# Human WI-38 senescent fibroblasts, etoposide-induced and replicative, with RAD23B knockdown

WI-38 human lung fibroblasts were driven into senescence either by extended passaging to a high population doubling level or by treatment with etoposide, a topoisomerase II poison that causes DNA double-strand breaks. Each senescent population was transfected with either a RAD23B siRNA or a non-targeting control siRNA and harvested 72 h later. RAD23B is a ubiquitin-binding shuttle protein that hands ubiquitinated substrates to the proteasome and partners with XPC in DNA damage recognition during nucleotide excision repair.

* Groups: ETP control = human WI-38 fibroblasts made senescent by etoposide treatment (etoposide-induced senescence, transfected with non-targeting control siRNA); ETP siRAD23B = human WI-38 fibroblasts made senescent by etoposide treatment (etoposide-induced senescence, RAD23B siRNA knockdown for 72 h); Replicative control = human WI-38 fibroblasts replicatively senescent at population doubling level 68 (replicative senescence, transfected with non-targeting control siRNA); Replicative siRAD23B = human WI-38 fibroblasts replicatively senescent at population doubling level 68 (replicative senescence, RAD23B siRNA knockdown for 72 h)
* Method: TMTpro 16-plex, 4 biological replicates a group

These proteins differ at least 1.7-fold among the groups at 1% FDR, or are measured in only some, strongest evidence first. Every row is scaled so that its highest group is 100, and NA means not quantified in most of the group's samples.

* RAD23B UV excision repair protein RAD23 homolog B — ETP control = 98, ETP siRAD23B = 39, Replicative control = 100, Replicative siRAD23B = 51
* ECE1 Endothelin-converting enzyme 1 — ETP control = 97, ETP siRAD23B = 42, Replicative control = 100, Replicative siRAD23B = 56
* IFIT2 Interferon-induced protein with tetratricopeptide repeats 2 — ETP control = 52, ETP siRAD23B = 39, Replicative control = 100, Replicative siRAD23B = 73
* GNB4 Guanine nucleotide-binding protein subunit beta-4 — ETP control = 37, ETP siRAD23B = 71, Replicative control = 72, Replicative siRAD23B = 100
* ARL6IP1 ADP-ribosylation factor-like protein 6-interacting protein 1 — ETP control = 39, ETP siRAD23B = 100, Replicative control = 45, Replicative siRAD23B = 91
* SERPINB2 Plasminogen activator inhibitor 2 — ETP control = 54, ETP siRAD23B = 47, Replicative control = 100, Replicative siRAD23B = 90
* GPX8 Probable glutathione peroxidase 8 — ETP control = 50, ETP siRAD23B = 89, Replicative control = 60, Replicative siRAD23B = 100
* MX1 Interferon-induced GTP-binding protein Mx1 — ETP control = 52, ETP siRAD23B = 48, Replicative control = 100, Replicative siRAD23B = 87
* IFIT1 Antiviral innate immune response effector IFIT1 — ETP control = 53, ETP siRAD23B = 49, Replicative control = 100, Replicative siRAD23B = 79
* BST2 Bone marrow stromal antigen 2 — ETP control = 52, ETP siRAD23B = 40, Replicative control = 100, Replicative siRAD23B = 87
* CSRP2 Cysteine and glycine-rich protein 2 — ETP control = 70, ETP siRAD23B = 50, Replicative control = 100, Replicative siRAD23B = 86
* F3 Tissue factor — ETP control = 38, ETP siRAD23B = 68, Replicative control = 55, Replicative siRAD23B = 100
* WARS1 Tryptophan--tRNA ligase, cytoplasmic — ETP control = 61, ETP siRAD23B = 50, Replicative control = 100, Replicative siRAD23B = 80
* LGALS3BP Galectin-3-binding protein — ETP control = 61, ETP siRAD23B = 55, Replicative control = 100, Replicative siRAD23B = 92
* PTGS1 Prostaglandin G/H synthase 1 — ETP control = 100, ETP siRAD23B = 84, Replicative control = 57, Replicative siRAD23B = 57
* TNFSF4 Tumor necrosis factor ligand superfamily member 4 — ETP control = 55, ETP siRAD23B = 60, Replicative control = 100, Replicative siRAD23B = 96
* PNPT1 Polyribonucleotide nucleotidyltransferase 1, mitochondrial — ETP control = 53, ETP siRAD23B = 72, Replicative control = 84, Replicative siRAD23B = 100
* MTHFD2 Bifunctional methylenetetrahydrofolate dehydrogenase/cyclohydrolase, mitochondrial — ETP control = 53, ETP siRAD23B = 86, Replicative control = 63, Replicative siRAD23B = 100
* GBP1 Guanylate-binding protein 1 — ETP control = 58, ETP siRAD23B = 100, Replicative control = 70, Replicative siRAD23B = 99
* PIPSL Putative PIP5K1A and PSMD4-like protein — ETP control = 51, ETP siRAD23B = 50, Replicative control = 63, Replicative siRAD23B = 100
* CD9 CD9 antigen — ETP control = 97, ETP siRAD23B = 54, Replicative control = 100, Replicative siRAD23B = 73
* SLC2A1 Solute carrier family 2, facilitated glucose transporter member 1 — ETP control = 100, ETP siRAD23B = 57, Replicative control = 89, Replicative siRAD23B = 58
* TRPV2 Transient receptor potential cation channel subfamily V member 2 — ETP control = 55, ETP siRAD23B = 57, Replicative control = 86, Replicative siRAD23B = 100
* SEC23B Protein transport protein Sec23B — ETP control = 57, ETP siRAD23B = 97, Replicative control = 67, Replicative siRAD23B = 100
* LMCD1 LIM and cysteine-rich domains protein 1 — ETP control = 54, ETP siRAD23B = 66, Replicative control = 86, Replicative siRAD23B = 100
* SPART Spartin — ETP control = 63, ETP siRAD23B = 100, Replicative control = 56, Replicative siRAD23B = 93
* TAGLN Transgelin — ETP control = 54, ETP siRAD23B = 100, Replicative control = 59, Replicative siRAD23B = 78
* PSMB10 Proteasome subunit beta type-10 — ETP control = 71, ETP siRAD23B = 55, Replicative control = 100, Replicative siRAD23B = 79

RAD23B is clearly lower after its siRNA in both kinds of senescence, though reporter-ion quantification tends to compress the apparent size of such drops. ECE1 tracks RAD23B almost exactly, which could be a downstream effect or an off-target effect of the siRNA. Interferon-stimulated proteins such as IFIT1, IFIT2, MX1, BST2 and LGALS3BP are highest in replicatively senescent cells given control siRNA.